Proteome of the aortic arch in Ldlr-deficient mice on normal chow, high-fat diet, or high-fat diet with niclosamide (1 to 150 of 300)

Male LDL receptor-deficient mice, which develop atherosclerosis and vascular calcification on a high-fat, high-cholesterol diet, were kept on normal chow or on that diet for 15 weeks. A third group had the anthelmintic drug niclosamide mixed into the diet at 750 ppm for the last 10 weeks. Niclosamide was chosen from a computational screen for compounds that lower expression of carnitine O-octanoyltransferase (CROT), a proposed driver of calcification, and it is also known to dampen Wnt signalling. In these mice, however, it reduced aortic calcification without lowering aortic Crot mRNA or CROT protein, and the study instead points to effects on Wnt signalling. The aortic arch was collected at the end for label-free proteomics.

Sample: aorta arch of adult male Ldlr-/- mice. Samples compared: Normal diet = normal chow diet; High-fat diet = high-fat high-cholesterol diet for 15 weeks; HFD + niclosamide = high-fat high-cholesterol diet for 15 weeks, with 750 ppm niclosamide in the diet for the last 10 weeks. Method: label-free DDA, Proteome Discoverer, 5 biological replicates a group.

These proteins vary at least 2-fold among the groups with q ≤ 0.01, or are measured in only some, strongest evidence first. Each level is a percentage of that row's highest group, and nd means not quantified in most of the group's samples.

• Spp1 (Osteopontin) [Normal diet = 1, High-fat diet = 100, HFD + niclosamide = 47]
• Thbs1 (Thrombospondin-1) [Normal diet = 4, High-fat diet = 100, HFD + niclosamide = 58]
• Fcer1g (High affinity immunoglobulin epsilon receptor subunit gamma) [Normal diet = 6, High-fat diet = 100, HFD + niclosamide = 78]
• Lgals3 (Galectin-3) [Normal diet = 6, High-fat diet = 100, HFD + niclosamide = 94]
• Ctss (Cathepsin S) [Normal diet = 4, High-fat diet = 100, HFD + niclosamide = 80]
• Fabp5 (Fatty acid-binding protein 5) [Normal diet = 8, High-fat diet = 88, HFD + niclosamide = 100]
• Gusb (Beta-glucuronidase) [Normal diet = 7, High-fat diet = 91, HFD + niclosamide = 100]
• Cotl1 (Coactosin-like protein) [Normal diet = 11, High-fat diet = 100, HFD + niclosamide = 96]
• Lcp1 (Plastin-2) [Normal diet = 13, High-fat diet = 95, HFD + niclosamide = 100]
• Fn1 (Fibronectin) [Normal diet = 9, High-fat diet = 86, HFD + niclosamide = 100]
• Ctsl (Procathepsin L) [Normal diet = 11, High-fat diet = 100, HFD + niclosamide = 77]
• Coro1a (Coronin-1A) [Normal diet = 14, High-fat diet = 100, HFD + niclosamide = 97]
• Tcirg1 (V-type proton ATPase subunit a) [Normal diet = 5, High-fat diet = 74, HFD + niclosamide = 100]
• Lgals3bp (Galectin-3-binding protein) [Normal diet = 12, High-fat diet = 100, HFD + niclosamide = 85]
• Col12a1 (Collagen alpha-1(XII) chain) [Normal diet = 8, High-fat diet = 100, HFD + niclosamide = 66]
• Ctsz (Cathepsin Z) [Normal diet = 17, High-fat diet = 95, HFD + niclosamide = 100]
• Nceh1 (Neutral cholesterol ester hydrolase 1) [Normal diet = 14, High-fat diet = 100, HFD + niclosamide = 78]
• Psap (Prosaposin) [Normal diet = 14, High-fat diet = 100, HFD + niclosamide = 70]
• H6pd (GDH/6PGL endoplasmic bifunctional protein) [Normal diet = 15, High-fat diet = 100, HFD + niclosamide = 77]
• Hk3 (Hexokinase-3) [Normal diet = 14, High-fat diet = 100, HFD + niclosamide = 87]
• Mmp2 (72 kDa type IV collagenase) [Normal diet = 10, High-fat diet = 100, HFD + niclosamide = 58]
• Serpina3n (Serine protease inhibitor A3N) [Normal diet = 13, High-fat diet = 100, HFD + niclosamide = 76]
• Frzb (Secreted frizzled-related protein 3) [Normal diet = 10, High-fat diet = 100, HFD + niclosamide = 94]
• Stum (Protein stum homolog) [Normal diet = 100, High-fat diet = 10, HFD + niclosamide = 20]
• Gm2a (Ganglioside GM2 activator) [Normal diet = 19, High-fat diet = 100, HFD + niclosamide = 88]
• Fgg (Fibrinogen gamma chain) [Normal diet = 16, High-fat diet = 80, HFD + niclosamide = 100]
• C1qc (Complement C1q subcomponent subunit C) [Normal diet = 11, High-fat diet = 100, HFD + niclosamide = 84]
• Alpl (Alkaline phosphatase, tissue-nonspecific isozyme) [Normal diet = 5, High-fat diet = 100, HFD + niclosamide = 49]
• Sgpl1 (Sphingosine-1-phosphate lyase 1) [Normal diet = 15, High-fat diet = 100, HFD + niclosamide = 77]
• Hp (Haptoglobin) [Normal diet = 8, High-fat diet = 100, HFD + niclosamide = 65]
• Ap1m1 (AP-1 complex subunit mu-1) [Normal diet = 16, High-fat diet = 50, HFD + niclosamide = 100]
• App (Amyloid-beta precursor protein) [Normal diet = 100, High-fat diet = 35, HFD + niclosamide = 20]
• Dbn1 (Drebrin) [Normal diet = 100, High-fat diet = 70, HFD + niclosamide = 21]
• Vcam1 (Vascular cell adhesion protein 1) [Normal diet = 21, High-fat diet = 100, HFD + niclosamide = 99]
• Ltbp2 (Latent-transforming growth factor beta-binding protein 2) [Normal diet = 16, High-fat diet = 100, HFD + niclosamide = 88]
• Apoe (Apolipoprotein E) [Normal diet = 24, High-fat diet = 100, HFD + niclosamide = 99]
• Fga (Fibrinogen alpha chain) [Normal diet = 17, High-fat diet = 91, HFD + niclosamide = 100]
• Pltp (Phospholipid transfer protein) [Normal diet = 19, High-fat diet = 100, HFD + niclosamide = 87]
• Ctsb (Cathepsin B) [Normal diet = 17, High-fat diet = 100, HFD + niclosamide = 69]
• Hsd11b1 (11-beta-hydroxysteroid dehydrogenase 1) [Normal diet = 100, High-fat diet = 22, HFD + niclosamide = 12]
• Ctsd (Cathepsin D) [Normal diet = 23, High-fat diet = 94, HFD + niclosamide = 100]
• Lgmn (Legumain) [Normal diet = 21, High-fat diet = 100, HFD + niclosamide = 82]
• F9 (Coagulation factor IX) [Normal diet = 16, High-fat diet = 95, HFD + niclosamide = 100]
• Myl2 (Myosin regulatory light chain 2, ventricular/cardiac muscle isoform) [Normal diet = 28, High-fat diet = 11, HFD + niclosamide = 100]
• Srl (Sarcalumenin) [Normal diet = 6, High-fat diet = 21, HFD + niclosamide = 100]
• Atp6v1e1 (V-type proton ATPase subunit E 1) [Normal diet = 19, High-fat diet = 100, HFD + niclosamide = 96]
• Lpl (Lipoprotein lipase) [Normal diet = 19, High-fat diet = 100, HFD + niclosamide = 79]
• Nppa (Natriuretic peptides A) [Normal diet = 9, High-fat diet = 37, HFD + niclosamide = 100]
• Basp1 (Brain acid soluble protein 1) [Normal diet = 18, High-fat diet = 86, HFD + niclosamide = 100]
• Setd7 (Histone-lysine N-methyltransferase SETD7) [Normal diet = 100, High-fat diet = 73, HFD + niclosamide = 29]
• Ckmt2 (Creatine kinase S-type, mitochondrial) [Normal diet = 14, High-fat diet = 14, HFD + niclosamide = 100]
• Diaph2 (Protein diaphanous homolog 2) [Normal diet = 100, High-fat diet = 20, HFD + niclosamide = 17]
• Fbln1 (Fibulin-1) [Normal diet = 30, High-fat diet = 84, HFD + niclosamide = 100]
• Lamp2 (Lysosome-associated membrane glycoprotein 2) [Normal diet = 22, High-fat diet = 98, HFD + niclosamide = 100]
• Gucy1b1 (Guanylate cyclase soluble subunit beta-1) [Normal diet = 100, High-fat diet = 36, HFD + niclosamide = 28]
• Ppic (Peptidyl-prolyl cis-trans isomerase C) [Normal diet = 28, High-fat diet = 99, HFD + niclosamide = 100]
• Txndc17 (Thioredoxin domain-containing protein 17) [Normal diet = 22, High-fat diet = 57, HFD + niclosamide = 100]
• Hmox2 (Heme oxygenase 2) [Normal diet = 18, High-fat diet = 100, HFD + niclosamide = 97]
• Uba2 (SUMO-activating enzyme subunit 2) [Normal diet = 100, High-fat diet = 91, HFD + niclosamide = 32]
• Ctsh (Pro-cathepsin H) [Normal diet = 29, High-fat diet = 69, HFD + niclosamide = 100]
• P01655 (Ig kappa chain V-III region PC 7132) [Normal diet = 10, High-fat diet = 45, HFD + niclosamide = 100]
• Dclk1 (Serine/threonine-protein kinase DCLK1) [Normal diet = 14, High-fat diet = 100, HFD + niclosamide = 72]
• Apob (Apolipoprotein B-100) [Normal diet = 29, High-fat diet = 100, HFD + niclosamide = 97]
• Filip1l (Filamin A-interacting protein 1-like) [Normal diet = 100, High-fat diet = 50, HFD + niclosamide = 32]
• Fgb (Fibrinogen beta chain) [Normal diet = 22, High-fat diet = 81, HFD + niclosamide = 100]
• Myl3 (Myosin light chain 3) [Normal diet = 23, High-fat diet = 15, HFD + niclosamide = 100]
• Itih1 (Inter-alpha-trypsin inhibitor heavy chain H1) [Normal diet = 30, High-fat diet = 100, HFD + niclosamide = 97]
• Cd44 (CD44 antigen) [Normal diet = 24, High-fat diet = 100, HFD + niclosamide = 77]
• Cfh (Complement factor H) [Normal diet = 31, High-fat diet = 100, HFD + niclosamide = 99]
• Atp6v1a (V-type proton ATPase catalytic subunit A) [Normal diet = 27, High-fat diet = 92, HFD + niclosamide = 100]
• Abhd12 (Lysophosphatidylserine lipase ABHD12) [Normal diet = 14, High-fat diet = 100, HFD + niclosamide = 58]
• Sh3bgrl3 (SH3 domain-binding glutamic acid-rich-like protein 3) [Normal diet = 24, High-fat diet = 49, HFD + niclosamide = 100]
• Etf1 (Eukaryotic peptide chain release factor subunit 1) [Normal diet = 22, High-fat diet = 100, HFD + niclosamide = 73]
• Ighv1-81 (Immunoglobulin heavy variable 1-81) [Normal diet = 23, High-fat diet = 68, HFD + niclosamide = 100]
• C1qa (Complement C1q subcomponent subunit A) [Normal diet = 14, High-fat diet = 100, HFD + niclosamide = 62]
• C4bpa (C4b-binding protein) [Normal diet = 23, High-fat diet = 76, HFD + niclosamide = 100]
• F2 (Prothrombin) [Normal diet = 24, High-fat diet = 99, HFD + niclosamide = 100]
• Hexb (Beta-hexosaminidase subunit beta) [Normal diet = 31, High-fat diet = 100, HFD + niclosamide = 85]
• Ctsa (Carboxypeptidase) [Normal diet = 34, High-fat diet = 99, HFD + niclosamide = 100]
• Clu (Clusterin) [Normal diet = 27, High-fat diet = 100, HFD + niclosamide = 83]
• Cnn3 (Calponin-3) [Normal diet = 100, High-fat diet = 48, HFD + niclosamide = 34]
• Mecp2 (Methyl-CpG-binding protein 2) [Normal diet = 100, High-fat diet = 67, HFD + niclosamide = 32]
• Lox (Protein-lysine 6-oxidase) [Normal diet = 30, High-fat diet = 39, HFD + niclosamide = 100]
• Mgp (Matrix Gla protein) [Normal diet = 18, High-fat diet = 72, HFD + niclosamide = 100]
• Inpp4a (Phosphatidylinositol-3,4-bisphosphate 4-phosphatase) [Normal diet = 100, High-fat diet = 57, HFD + niclosamide = 22]
• Dsp (Desmoplakin) [Normal diet = 100, High-fat diet = 49, HFD + niclosamide = 18]
• Gm20547 (C3/C5 convertase) [Normal diet = 35, High-fat diet = 100, HFD + niclosamide = 83]
• Eif3j2 (Eukaryotic translation initiation factor 3 subunit J-B) [Normal diet = 26, High-fat diet = 54, HFD + niclosamide = 100]
• Mgl2 (Macrophage galactose N-acetyl-galactosamine specific lectin 2 isoform i) [Normal diet = 17, High-fat diet = 100, HFD + niclosamide = 98]
• Snta1 (Alpha-1-syntrophin) [Normal diet = 100, High-fat diet = 65, HFD + niclosamide = 37]
• Nt5c3a (Cytosolic 5'-nucleotidase 3A) [Normal diet = 14, High-fat diet = 91, HFD + niclosamide = 100]
• Fmod (Fibromodulin) [Normal diet = 20, High-fat diet = 100, HFD + niclosamide = 100]
• Fhl1 (Four and a half LIM domains protein 1) [Normal diet = 100, High-fat diet = 84, HFD + niclosamide = 33]
• Tubb3 (Tubulin beta-3 chain) [Normal diet = 29, High-fat diet = 100, HFD + niclosamide = 79]
• Apoa4 (Apolipoprotein A-IV) [Normal diet = 37, High-fat diet = 85, HFD + niclosamide = 100]
• Marcks (Myristoylated alanine-rich C-kinase substrate) [Normal diet = 38, High-fat diet = 96, HFD + niclosamide = 100]
• Unc45a (Protein unc-45 homolog A) [Normal diet = 100, High-fat diet = 53, HFD + niclosamide = 30]
• Csrp3 (Cysteine and glycine-rich protein 3) [Normal diet = 22, High-fat diet = 37, HFD + niclosamide = 100]
• Mb (Myoglobin) [Normal diet = 22, High-fat diet = 31, HFD + niclosamide = 100]
• Ighg2b (Immunoglobulin heavy constant gamma 2B) [Normal diet = 24, High-fat diet = 100, HFD + niclosamide = 94]
• Sec13 (Protein SEC13 homolog) [Normal diet = 86, High-fat diet = 100, HFD + niclosamide = 32]
• Gucy1a1 (Guanylate cyclase soluble subunit alpha-1) [Normal diet = 100, High-fat diet = 42, HFD + niclosamide = 40]
• Itga7 (Integrin alpha-7) [Normal diet = 100, High-fat diet = 74, HFD + niclosamide = 33]
• Ccdc80 (Coiled-coil domain-containing protein 80) [Normal diet = 26, High-fat diet = 92, HFD + niclosamide = 100]
• Tuba1a (Tubulin alpha-1A chain) [Normal diet = 100, High-fat diet = 69, HFD + niclosamide = 37]
• Prkaca (cAMP-dependent protein kinase catalytic subunit alpha) [Normal diet = 51, High-fat diet = 22, HFD + niclosamide = 100]
• Masp2 (Mannan-binding lectin serine protease 2) [Normal diet = 31, High-fat diet = 100, HFD + niclosamide = 89]
• Epdr1 (Mammalian ependymin-related protein 1) [Normal diet = 30, High-fat diet = 100, HFD + niclosamide = 84]
• Vapb (Vesicle-associated membrane protein, associated protein B and C) [Normal diet = 32, High-fat diet = 100, HFD + niclosamide = 27]
• Gcn1 (Stalled ribosome sensor GCN1) [Normal diet = 100, High-fat diet = 94, HFD + niclosamide = 35]
• Tpd52 (Tumor protein D52) [Normal diet = 35, High-fat diet = 100, HFD + niclosamide = 84]
• Lmna (Prelamin-A/C) [Normal diet = 100, High-fat diet = 89, HFD + niclosamide = 36]
• Eno3 (Beta-enolase) [Normal diet = 22, High-fat diet = 37, HFD + niclosamide = 100]
• Ntn1 (Netrin-1) [Normal diet = 100, High-fat diet = 30, HFD + niclosamide = 33]
• Lancl2 (LanC-like protein 2) [Normal diet = 100, High-fat diet = 79, HFD + niclosamide = 32]
• Arhgdib (Rho GDP-dissociation inhibitor 2) [Normal diet = 38, High-fat diet = 97, HFD + niclosamide = 100]
• Myo1e (Unconventional myosin-Ie) [Normal diet = 31, High-fat diet = 100, HFD + niclosamide = 72]
• Acot2 (Acyl-coenzyme A thioesterase 2, mitochondrial) [Normal diet = 32, High-fat diet = 42, HFD + niclosamide = 100]
• Ighg2c (Immunoglobulin heavy constant gamma 2C) [Normal diet = 18, High-fat diet = 46, HFD + niclosamide = 100]
• Prkg1 (cGMP-dependent protein kinase 1) [Normal diet = 100, High-fat diet = 48, HFD + niclosamide = 41]
• Cfi (Complement factor I) [Normal diet = 34, High-fat diet = 81, HFD + niclosamide = 100]
• H2-D1 (H-2 class I histocompatibility antigen, D-K alpha chain) [Normal diet = 40, High-fat diet = 100, HFD + niclosamide = 82]
• Fdps (Farnesyl pyrophosphate synthase) [Normal diet = 100, High-fat diet = 34, HFD + niclosamide = 32]
• Myh9 (Myosin-9) [Normal diet = 31, High-fat diet = 100, HFD + niclosamide = 76]
• Sntb1 (Beta-1-syntrophin) [Normal diet = 100, High-fat diet = 49, HFD + niclosamide = 40]
• Hrg (Histidine-rich glycoprotein) [Normal diet = 32, High-fat diet = 70, HFD + niclosamide = 100]
• Lrrc59 (Leucine-rich repeat-containing protein 59) [Normal diet = 39, High-fat diet = 78, HFD + niclosamide = 100]
• Kank2 (KN motif and ankyrin repeat domain-containing protein 2) [Normal diet = 100, High-fat diet = 58, HFD + niclosamide = 37]
• Lmnb2 (Lamin-B2) [Normal diet = 100, High-fat diet = 79, HFD + niclosamide = 46]
• Tpm2 (Tropomyosin beta chain) [Normal diet = 100, High-fat diet = 49, HFD + niclosamide = 43]
• Capg (Capping protein (Actin filament), gelsolin-like) [Normal diet = 44, High-fat diet = 100, HFD + niclosamide = 96]
• Smtn (Smoothelin) [Normal diet = 100, High-fat diet = 53, HFD + niclosamide = 41]
• Ephx2 (Bifunctional epoxide hydrolase 2) [Normal diet = 33, High-fat diet = 60, HFD + niclosamide = 100]
• Ptma (Prothymosin alpha) [Normal diet = 31, High-fat diet = 52, HFD + niclosamide = 100]
• Eef1a2 (Elongation factor 1-alpha 2) [Normal diet = 22, High-fat diet = 42, HFD + niclosamide = 100]
• Synpo2 (Synaptopodin-2) [Normal diet = 100, High-fat diet = 51, HFD + niclosamide = 44]
• Got1 (Aspartate aminotransferase, cytoplasmic) [Normal diet = 24, High-fat diet = 34, HFD + niclosamide = 100]
• Gda (Guanine deaminase) [Normal diet = 31, High-fat diet = 98, HFD + niclosamide = 100]
• Asah1 (Acid ceramidase) [Normal diet = 33, High-fat diet = 100, HFD + niclosamide = 87]
• Hsdl2 (Hydroxysteroid dehydrogenase-like protein 2) [Normal diet = 33, High-fat diet = 26, HFD + niclosamide = 100]
• Mapre3 (Microtubule-associated protein RP/EB family member 3) [Normal diet = 100, High-fat diet = 20, HFD + niclosamide = 35]
• Itih4 (Inter alpha-trypsin inhibitor, heavy chain 4) [Normal diet = 41, High-fat diet = 100, HFD + niclosamide = 88]
• Scpep1 (Retinoid-inducible serine carboxypeptidase) [Normal diet = 34, High-fat diet = 84, HFD + niclosamide = 100]
• Csrp2 (Cysteine and glycine-rich protein 2) [Normal diet = 100, High-fat diet = 50, HFD + niclosamide = 41]
• Ighv6-3 (Immunoglobulin heavy variable 6-3) [Normal diet = 29, High-fat diet = 84, HFD + niclosamide = 100]
• Igkv6-13 (Immunoglobulin kappa variable 6-13) [Normal diet = 25, High-fat diet = 53, HFD + niclosamide = 100]
• Atp6v1h (V-type proton ATPase subunit H) [Normal diet = 32, High-fat diet = 100, HFD + niclosamide = 87]
• Acss1 (Acetyl-coenzyme A synthetase 2-like, mitochondrial) [Normal diet = 33, High-fat diet = 34, HFD + niclosamide = 100]
• Sgcd (Delta-sarcoglycan) [Normal diet = 100, High-fat diet = 47, HFD + niclosamide = 54]
• Ubqln2 (Ubiquilin-2) [Normal diet = 100, High-fat diet = 96, HFD + niclosamide = 46]

Proteins of lesional macrophages and inflammation, such as osteopontin (Spp1), galectin-3, cathepsin S, Fcer1g, plastin-2 and coronin-1A, are far lower on chow than in either high-fat group, which largely reflects plaque and immune-cell infiltration rather than changes within smooth muscle. Osteopontin, thrombospondin-1 and the calcification enzyme alkaline phosphatase (Alpl) sit at roughly half their high-fat level in the niclosamide group, while smooth-muscle-associated proteins such as Fhl1, testin and beta-sarcoglycan are highest on chow. The arch carries blood, so plasma proteins such as fibrinogen and haptoglobin also appear and can shift with inflammation.